Nuclear proteome of mouse embryonic stem cells after 24 h of NGN2 or MyoD1 induction (rows 1–185 of 370)

Mouse embryonic stem cells were made to express either the neurogenic bHLH transcription factor NGN2 or the myogenic bHLH factor MyoD1 for 24 hours, and were compared with uninduced stem cells. Both factors bind E-box motifs but drive cells toward neurons or muscle respectively, so early target genes differ between them. Nuclei were isolated with a mild detergent and extracted with high salt to enrich nuclear proteins, including low-abundance transcription factors.

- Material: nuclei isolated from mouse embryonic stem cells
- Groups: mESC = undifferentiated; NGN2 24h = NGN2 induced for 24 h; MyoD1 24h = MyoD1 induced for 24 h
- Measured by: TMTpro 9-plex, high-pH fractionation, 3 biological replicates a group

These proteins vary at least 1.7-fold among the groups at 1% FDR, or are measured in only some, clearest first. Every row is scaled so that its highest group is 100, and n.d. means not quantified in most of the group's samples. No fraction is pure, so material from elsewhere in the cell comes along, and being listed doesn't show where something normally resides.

- Myod1 (Myoblast determination protein 1): mESC = 4, NGN2 24h = 7, MyoD1 24h = 100
- Gm4340 (Predicted gene 4340): mESC = 100, NGN2 24h = 76, MyoD1 24h = 8
- Rbm24 (RNA-binding protein 24): mESC = 7, NGN2 24h = 15, MyoD1 24h = 100
- Des (Desmin): mESC = 12, NGN2 24h = 14, MyoD1 24h = 100
- Dcx (Dcx protein): mESC = 4, NGN2 24h = 100, MyoD1 24h = 8
- Krt18 (Keratin, type I cytoskeletal 18): mESC = 100, NGN2 24h = 51, MyoD1 24h = 13
- Map2 (Microtubule-associated protein): mESC = 13, NGN2 24h = 100, MyoD1 24h = 16
- Ebf2 (Transcription factor COE2): mESC = 10, NGN2 24h = 100, MyoD1 24h = 11
- Krt19 (Keratin, type I cytoskeletal 19): mESC = 100, NGN2 24h = 60, MyoD1 24h = 19
- Lire1 (LINE-1 retrotransposable element ORF1 protein): mESC = 100, NGN2 24h = 57, MyoD1 24h = 19
- Dach1 (Dachshund homolog 1): mESC = 16, NGN2 24h = 100, MyoD1 24h = 15
- Krt7 (Keratin, type II cytoskeletal 7): mESC = 100, NGN2 24h = 55, MyoD1 24h = 15
- Zscan4c (Zinc finger and SCAN domain containing protein 4C): mESC = 100, NGN2 24h = 83, MyoD1 24h = 18
- Zeb2 (Zinc finger E-box-binding homeobox 2): mESC = 16, NGN2 24h = 100, MyoD1 24h = 39
- Tppp3 (Tubulin polymerization-promoting protein family member 3): mESC = 19, NGN2 24h = 51, MyoD1 24h = 100
- Hmgn5 (High mobility group nucleosome-binding domain-containing protein 5): mESC = 25, NGN2 24h = 100, MyoD1 24h = 20
- Elavl2 (ELAV-like protein): mESC = 21, NGN2 24h = 100, MyoD1 24h = 25
- Celf2 (CUGBP Elav-like family member 2): mESC = 22, NGN2 24h = 51, MyoD1 24h = 100
- Marcks (Myristoylated alanine-rich C-kinase substrate): mESC = 22, NGN2 24h = 100, MyoD1 24h = 45
- Map1b (Microtubule-associated protein 1B): mESC = 22, NGN2 24h = 100, MyoD1 24h = 25
- Ebf3 (Ebf3 protein): mESC = 19, NGN2 24h = 100, MyoD1 24h = 16
- Krt8 (Keratin, type II cytoskeletal 8): mESC = 100, NGN2 24h = 57, MyoD1 24h = 26
- Rarg (Retinoic acid receptor gamma): mESC = 100, NGN2 24h = 22, MyoD1 24h = 37
- Gbx2 (Homeobox protein GBX-2): mESC = 100, NGN2 24h = 48, MyoD1 24h = 24
- Tcf4 (Transcription factor 4): mESC = 22, NGN2 24h = 100, MyoD1 24h = 54
- Ldhb (L-lactate dehydrogenase): mESC = 20, NGN2 24h = 25, MyoD1 24h = 100
- Tagln3 (Transgelin-3): mESC = 25, NGN2 24h = 100, MyoD1 24h = 27
- Crmp1 (Crmp1 protein): mESC = 27, NGN2 24h = 100, MyoD1 24h = 26
- Pdzd4 (PDZ domain-containing protein 4): mESC = 100, NGN2 24h = 22, MyoD1 24h = 35
- Myh7b (Myosin-7B): mESC = 23, NGN2 24h = 100, MyoD1 24h = 24
- Pfkm (ATP-dependent 6-phosphofructokinase, muscle type): mESC = 24, NGN2 24h = 35, MyoD1 24h = 100
- Zfp42 (Zinc finger protein 42): mESC = 100, NGN2 24h = 28, MyoD1 24h = 39
- Esrrb (Steroid hormone receptor ERR2): mESC = 100, NGN2 24h = 27, MyoD1 24h = 51
- Cracd (Capping protein-inhibiting regulator of actin dynamics): mESC = 24, NGN2 24h = 100, MyoD1 24h = 54
- Ppp1r14a (Protein phosphatase 1 regulatory subunit 14A): mESC = 27, NGN2 24h = 100, MyoD1 24h = 26
- Tcf3 (Transcription factor E2-alpha): mESC = 29, NGN2 24h = 100, MyoD1 24h = 52
- Dpysl3 (Dihydropyrimidinase-related protein 3): mESC = 26, NGN2 24h = 100, MyoD1 24h = 45
- Septin3 (Neuronal-specific septin-3): mESC = 26, NGN2 24h = 100, MyoD1 24h = 47
- Elavl3 (ELAV-like protein 3): mESC = 34, NGN2 24h = 100, MyoD1 24h = 31
- Pou3f1 (POU domain, class 3, transcription factor 1): mESC = 25, NGN2 24h = 100, MyoD1 24h = 43
- Smarcd3 (SWI/SNF-related matrix-associated actin-dependent regulator of chromatin subfamily D member 3): mESC = 30, NGN2 24h = 37, MyoD1 24h = 100
- Doc2a (Double C2-like domain-containing protein alpha): mESC = 22, NGN2 24h = 100, MyoD1 24h = 35
- Neurod1 (Neurogenic differentiation factor 1): mESC = 29, NGN2 24h = 100, MyoD1 24h = 23
- Cdc42ep4 (Cdc42 effector protein 4): mESC = 31, NGN2 24h = 100, MyoD1 24h = 46
- Neurog2 (Neurogenin-2): mESC = 21, NGN2 24h = 100, MyoD1 24h = 24
- Cnn1 (Calponin-1): mESC = 100, NGN2 24h = 46, MyoD1 24h = 29
- Sfmbt2 (Scm-like with four MBT domains protein 2): mESC = 77, NGN2 24h = 100, MyoD1 24h = 27
- Tet2 (Methylcytosine dioxygenase TET2): mESC = 100, NGN2 24h = 27, MyoD1 24h = 26
- Rest (RE1-silencing transcription factor): mESC = 100, NGN2 24h = 31, MyoD1 24h = 57
- Plec (Plectin): mESC = 100, NGN2 24h = 33, MyoD1 24h = 35
- Rb1 (Retinoblastoma-associated protein): mESC = 29, NGN2 24h = 100, MyoD1 24h = 74
- Ccdc160 (Coiled-coil domain-containing protein 160): mESC = 55, NGN2 24h = 32, MyoD1 24h = 100
- Specc1 (Cytospin-B): mESC = 100, NGN2 24h = 49, MyoD1 24h = 32
- Vdac1 (Non-selective voltage-gated ion channel VDAC1): mESC = 34, NGN2 24h = 41, MyoD1 24h = 100
- Zfp989 (Zinc finger protein 989): mESC = 100, NGN2 24h = 31, MyoD1 24h = 41
- Fsd1l (FSD1-like protein): mESC = 21, NGN2 24h = 100, MyoD1 24h = 22
- Hmces (Abasic site processing protein HMCES): mESC = 100, NGN2 24h = 30, MyoD1 24h = 42
- Dmtn (Dematin): mESC = 100, NGN2 24h = 22, MyoD1 24h = 54
- Actn4 (Alpha-actinin-4): mESC = 100, NGN2 24h = 35, MyoD1 24h = 38
- Grhl2 (Grainyhead-like protein 2 homolog): mESC = 100, NGN2 24h = 31, MyoD1 24h = 70
- Tp53bp1 (TP53-binding protein 1): mESC = 35, NGN2 24h = 100, MyoD1 24h = 45
- Tubb3 (Tubulin beta-3 chain): mESC = 31, NGN2 24h = 100, MyoD1 24h = 53
- Prox1 (Prospero homeobox protein 1): mESC = 32, NGN2 24h = 43, MyoD1 24h = 100
- Nanog (Homeobox protein NANOG): mESC = 100, NGN2 24h = 36, MyoD1 24h = 43
- Sh3kbp1 (SH3 domain-containing kinase-binding protein 1): mESC = 35, NGN2 24h = 100, MyoD1 24h = 46
- Tpm1 (Tropomyosin alpha-1 chain): mESC = 100, NGN2 24h = 53, MyoD1 24h = 34
- Hmgb3 (High mobility group protein B3): mESC = 34, NGN2 24h = 99, MyoD1 24h = 100
- Usp3 (Ubiquitin carboxyl-terminal hydrolase 3): mESC = 33, NGN2 24h = 100, MyoD1 24h = 38
- Ahnak (AHNAK nucleoprotein (desmoyokin)): mESC = 100, NGN2 24h = 52, MyoD1 24h = 38
- Ski (Proto-oncogene c-Ski): mESC = 35, NGN2 24h = 77, MyoD1 24h = 100
- Atp5c1 (ATP synthase subunit gamma): mESC = 38, NGN2 24h = 51, MyoD1 24h = 100
- Zhx3 (Zinc fingers and homeoboxes protein 3): mESC = 25, NGN2 24h = 100, MyoD1 24h = 22
- Clip1 (CAP-Gly domain-containing linker protein 1): mESC = 34, NGN2 24h = 100, MyoD1 24h = 76
- Dpysl2 (Dihydropyrimidinase-related protein 2): mESC = 37, NGN2 24h = 100, MyoD1 24h = 62
- Vdac2 (Outer mitochondrial membrane protein porin 2): mESC = 38, NGN2 24h = 48, MyoD1 24h = 100
- Znf423 (Zinc finger protein 423): mESC = 100, NGN2 24h = 49, MyoD1 24h = 37
- Myh7 (Myosin-7): mESC = 39, NGN2 24h = 49, MyoD1 24h = 100
- Epb41 (Protein 4.1): mESC = 34, NGN2 24h = 100, MyoD1 24h = 58
- Lef1 (Lef1 protein): mESC = 36, NGN2 24h = 58, MyoD1 24h = 100
- Lad1 (Ladinin-1): mESC = 100, NGN2 24h = 47, MyoD1 24h = 34
- Myo1c (Unconventional myosin-Ic): mESC = 100, NGN2 24h = 41, MyoD1 24h = 44
- Casz1 (Zinc finger protein castor homolog 1): mESC = 41, NGN2 24h = 91, MyoD1 24h = 100
- Nexn (Nexilin): mESC = 55, NGN2 24h = 36, MyoD1 24h = 100
- Baz1a (Bromodomain adjacent to zinc finger domain protein 1A): mESC = 100, NGN2 24h = 45, MyoD1 24h = 41
- Dst (Dystonin): mESC = 41, NGN2 24h = 100, MyoD1 24h = 75
- Nova2 (RNA-binding protein Nova-2): mESC = 45, NGN2 24h = 100, MyoD1 24h = 39
- Otx2 (Homeobox protein OTX2): mESC = 36, NGN2 24h = 56, MyoD1 24h = 100
- Etv1 (ETS translocation variant 1): mESC = 100, NGN2 24h = 33, MyoD1 24h = 67
- Pdlim7 (PDZ and LIM domain protein 7): mESC = 100, NGN2 24h = 42, MyoD1 24h = 44
- Chd3 (DNA helicase): mESC = 39, NGN2 24h = 100, MyoD1 24h = 47
- Lmna (Prelamin-A/C): mESC = 100, NGN2 24h = 52, MyoD1 24h = 42
- Zfp105 (Zinc finger protein 105): mESC = 100, NGN2 24h = 52, MyoD1 24h = 42
- Uqcrc2 (Cytochrome b-c1 complex subunit 2, mitochondrial): mESC = 41, NGN2 24h = 52, MyoD1 24h = 100
- Aif1l (Allograft inflammatory factor 1-like): mESC = 53, NGN2 24h = 41, MyoD1 24h = 100
- Mef2d (Myocyte-specific enhancer factor 2D): mESC = 39, NGN2 24h = 39, MyoD1 24h = 100
- Afap1 (Actin filament-associated protein 1): mESC = 46, NGN2 24h = 100, MyoD1 24h = 35
- Map7d1 (MAP7 domain-containing protein 1): mESC = 35, NGN2 24h = 100, MyoD1 24h = 78
- Mideas (Mitotic deacetylase-associated SANT domain protein): mESC = 55, NGN2 24h = 44, MyoD1 24h = 100
- Pcx (Pyruvate carboxylase): mESC = 38, NGN2 24h = 69, MyoD1 24h = 100
- Znf296 (Zinc finger protein 296): mESC = 100, NGN2 24h = 43, MyoD1 24h = 50
- Alg13 (Ubiquitinyl hydrolase 1): mESC = 42, NGN2 24h = 84, MyoD1 24h = 100
- Mrfap1 (MORF4 family-associated protein 1): mESC = 39, NGN2 24h = 100, MyoD1 24h = 89
- Atp5f1b (ATP synthase F(1) complex catalytic subunit beta, mitochondrial): mESC = 44, NGN2 24h = 58, MyoD1 24h = 100
- Ung (Uracil-DNA glycosylase): mESC = 40, NGN2 24h = 58, MyoD1 24h = 100
- Arhgef2 (Guanine nucleotide exchange factor H1): mESC = 37, NGN2 24h = 66, MyoD1 24h = 100
- L1td1 (LINE-1 type transposase domain-containing protein 1): mESC = 100, NGN2 24h = 43, MyoD1 24h = 58
- Cgnl1 (Cingulin-like protein 1): mESC = 42, NGN2 24h = 59, MyoD1 24h = 100
- Myo10 (Unconventional myosin-X): mESC = 39, NGN2 24h = 100, MyoD1 24h = 78
- Zfp644 (Zinc finger protein 644): mESC = 43, NGN2 24h = 100, MyoD1 24h = 52
- Uhrf2 (E3 ubiquitin-protein ligase UHRF2): mESC = 42, NGN2 24h = 100, MyoD1 24h = 73
- Atp5f1a (ATP synthase F(1) complex subunit alpha, mitochondrial): mESC = 44, NGN2 24h = 55, MyoD1 24h = 100
- Nefl (Neurofilament light polypeptide): mESC = 100, NGN2 24h = 56, MyoD1 24h = 38
- Bst2 (Bone marrow stromal antigen 2): mESC = 100, NGN2 24h = 43, MyoD1 24h = 37
- Ahnak2 (AHNAK nucleoprotein 2): mESC = 100, NGN2 24h = 59, MyoD1 24h = 41
- Zscan10 (Zinc finger and SCAN domain-containing protein 10): mESC = 100, NGN2 24h = 43, MyoD1 24h = 65
- Atp5pd (ATP synthase peripheral stalk subunit d, mitochondrial): mESC = 36, NGN2 24h = 53, MyoD1 24h = 100
- Tet1 (Methylcytosine dioxygenase TET1): mESC = 100, NGN2 24h = 49, MyoD1 24h = 45
- Zic5 (Zinc finger protein ZIC 5): mESC = 40, NGN2 24h = 70, MyoD1 24h = 100
- Mycn (N-myc proto-oncogene protein): mESC = 100, NGN2 24h = 45, MyoD1 24h = 80
- Pgrmc1 (Membrane-associated progesterone receptor component 1): mESC = 40, NGN2 24h = 68, MyoD1 24h = 100
- Jarid2 (Protein Jumonji): mESC = 100, NGN2 24h = 44, MyoD1 24h = 71
- Alpl (Alkaline phosphatase, tissue-nonspecific isozyme): mESC = 90, NGN2 24h = 100, MyoD1 24h = 47
- Phc2 (Polyhomeotic-like protein 2): mESC = 47, NGN2 24h = 100, MyoD1 24h = 75
- Ptma (Prothymosin alpha): mESC = 44, NGN2 24h = 79, MyoD1 24h = 100
- Six4 (Homeobox protein SIX4): mESC = 100, NGN2 24h = 45, MyoD1 24h = 98
- Zfp988 (Zinc finger protein 988): mESC = 100, NGN2 24h = 37, MyoD1 24h = 49
- Flnb (Filamin-B): mESC = 100, NGN2 24h = 56, MyoD1 24h = 47
- Znf740 (Zinc finger protein 740): mESC = 100, NGN2 24h = 80, MyoD1 24h = 45
- Dsp (Desmoplakin): mESC = 100, NGN2 24h = 79, MyoD1 24h = 31
- Rxra (Retinoic acid receptor RXR-alpha): mESC = 100, NGN2 24h = 46, MyoD1 24h = 66
- Pak1 (Serine/threonine-protein kinase PAK 1): mESC = 43, NGN2 24h = 100, MyoD1 24h = 87
- Actn3 (Alpha-actinin-3): mESC = 48, NGN2 24h = 36, MyoD1 24h = 100
- Uhrf1 (E3 ubiquitin-protein ligase UHRF1): mESC = 48, NGN2 24h = 76, MyoD1 24h = 100
- E2f3 (Transcription factor E2F3): mESC = 49, NGN2 24h = 100, MyoD1 24h = 73
- Enox1 (Ecto-NOX disulfide-thiol exchanger 1): mESC = 100, NGN2 24h = 42, MyoD1 24h = 73
- Fabp5 (Fatty acid-binding protein 5): mESC = 36, NGN2 24h = 100, MyoD1 24h = 49
- Lima1 (LIM domain and actin-binding protein 1): mESC = 47, NGN2 24h = 100, MyoD1 24h = 75
- Rara (Retinoic acid receptor alpha): mESC = 81, NGN2 24h = 49, MyoD1 24h = 100
- Insm1 (Insulinoma-associated protein 1): mESC = 46, NGN2 24h = 100, MyoD1 24h = 44
- Klf3 (Krueppel-like factor 3): mESC = 100, NGN2 24h = 46, MyoD1 24h = 48
- Spta1 (Spectrin alpha chain, erythrocytic 1): mESC = 48, NGN2 24h = 100, MyoD1 24h = 90
- Foxp4 (Forkhead box protein P4): mESC = 100, NGN2 24h = 49, MyoD1 24h = 39
- Cald1 (Caldesmon 1): mESC = 100, NGN2 24h = 74, MyoD1 24h = 46
- Atp5mg (ATP synthase F(0) complex subunit g, mitochondrial): mESC = 45, NGN2 24h = 57, MyoD1 24h = 100
- Cox5b (Cytochrome c oxidase subunit 5B, mitochondrial): mESC = 35, NGN2 24h = 49, MyoD1 24h = 100
- Ppp1r9a (Protein phosphatase 1, regulatory subunit 9A): mESC = 100, NGN2 24h = 45, MyoD1 24h = 69
- Tfeb (Transcription factor EB): mESC = 100, NGN2 24h = 76, MyoD1 24h = 45
- Idi1 (Isopentenyl-diphosphate Delta-isomerase 1): mESC = 46, NGN2 24h = 100, MyoD1 24h = 94
- Cdca8 (Borealin): mESC = 100, NGN2 24h = 50, MyoD1 24h = 55
- Msi1 (RNA-binding protein Musashi homolog 1): mESC = 43, NGN2 24h = 100, MyoD1 24h = 70
- Cobl (Protein cordon-bleu): mESC = 100, NGN2 24h = 43, MyoD1 24h = 55
- Anxa6 (Annexin A6): mESC = 51, NGN2 24h = 48, MyoD1 24h = 100
- Vrk3 (Serine/threonine-protein kinase VRK3): mESC = 100, NGN2 24h = 77, MyoD1 24h = 48
- Q80X32 (UPF0461 protein C5orf24 homolog): mESC = 100, NGN2 24h = 79, MyoD1 24h = 47
- Septin9 (Septin-9): mESC = 51, NGN2 24h = 70, MyoD1 24h = 100
- Ctbp1 (C-terminal-binding protein 1): mESC = 46, NGN2 24h = 100, MyoD1 24h = 82
- Bicd1 (Protein bicaudal D homolog 1): mESC = 46, NGN2 24h = 100, MyoD1 24h = 51
- Taok2 (Serine/threonine-protein kinase TAO2): mESC = 48, NGN2 24h = 100, MyoD1 24h = 82
- Fcf1 (rRNA-processing protein FCF1 homolog): mESC = 100, NGN2 24h = 62, MyoD1 24h = 39
- Nelfa (Negative elongation factor A): mESC = 100, NGN2 24h = 78, MyoD1 24h = 47
- Map4 (Microtubule-associated protein 4): mESC = 49, NGN2 24h = 100, MyoD1 24h = 87
- Dnmt3l (DNA (cytosine-5)-methyltransferase 3-like): mESC = 100, NGN2 24h = 55, MyoD1 24h = 52
- Satb1 (DNA-binding protein SATB1): mESC = 52, NGN2 24h = 100, MyoD1 24h = 59
- Oxct1 (Succinyl-CoA:3-ketoacid coenzyme A transferase 1, mitochondrial): mESC = 51, NGN2 24h = 75, MyoD1 24h = 100
- Zfp600 (Zinc finger protein 600): mESC = 100, NGN2 24h = 45, MyoD1 24h = 45
- Septin10 (Septin-10): mESC = 47, NGN2 24h = 85, MyoD1 24h = 100
- Pimreg (Protein PIMREG): mESC = 46, NGN2 24h = 87, MyoD1 24h = 100
- Canx (Calnexin): mESC = 48, NGN2 24h = 70, MyoD1 24h = 100
- Paics (Bifunctional phosphoribosylaminoimidazole carboxylase/phosphoribosylaminoimidazole succinocarboxamide synthetase): mESC = 49, NGN2 24h = 74, MyoD1 24h = 100
- Dhfr (Dihydrofolate reductase): mESC = 48, NGN2 24h = 98, MyoD1 24h = 100
- Slain2 (SLAIN motif-containing protein 2): mESC = 49, NGN2 24h = 100, MyoD1 24h = 60
- Gap43 (Neuromodulin): mESC = 58, NGN2 24h = 100, MyoD1 24h = 42
- Tjp2 (Tight junction protein ZO-2): mESC = 100, NGN2 24h = 52, MyoD1 24h = 61
- Aifm1 (Apoptosis-inducing factor 1, mitochondrial): mESC = 46, NGN2 24h = 68, MyoD1 24h = 100
- Incenp (Inner centromere protein): mESC = 100, NGN2 24h = 53, MyoD1 24h = 59
- Pcgf2 (Polycomb group RING finger protein 2): mESC = 100, NGN2 24h = 50, MyoD1 24h = 82
- Ptms (Parathymosin): mESC = 47, NGN2 24h = 100, MyoD1 24h = 78
- Kdm4c (Lysine-specific demethylase 4C): mESC = 100, NGN2 24h = 63, MyoD1 24h = 53
- Ckb (Creatine kinase B-type): mESC = 53, NGN2 24h = 49, MyoD1 24h = 100
- Mrpl41 (Large ribosomal subunit protein mL41): mESC = 42, NGN2 24h = 100, MyoD1 24h = 59
- Npc2 (NPC intracellular cholesterol transporter 2): mESC = 51, NGN2 24h = 98, MyoD1 24h = 100
- Dbn1 (Drebrin): mESC = 49, NGN2 24h = 67, MyoD1 24h = 100
- Chd7 (Chromodomain-helicase-DNA-binding protein 7): mESC = 52, NGN2 24h = 100, MyoD1 24h = 58
- Tcea3 (Transcription elongation factor A protein 3): mESC = 100, NGN2 24h = 41, MyoD1 24h = 86
- Fh (Fumarate hydratase, mitochondrial): mESC = 49, NGN2 24h = 65, MyoD1 24h = 100

Myod1 peaks with MyoD1 induction, as do muscle proteins such as desmin, Rbm24 and muscle phosphofructokinase. NGN2 induction brings up neuronal proteins including doublecortin, Map2, Map1b and the Ebf2 and Ebf3 factors, while Zscan4c, Gbx2 and keratins 8, 18 and 19 are highest in undifferentiated stem cells. The extract comes from detergent-isolated nuclei and still carries some cytoplasmic and membrane proteins such as Marcks, Ahnak and Atp1a1.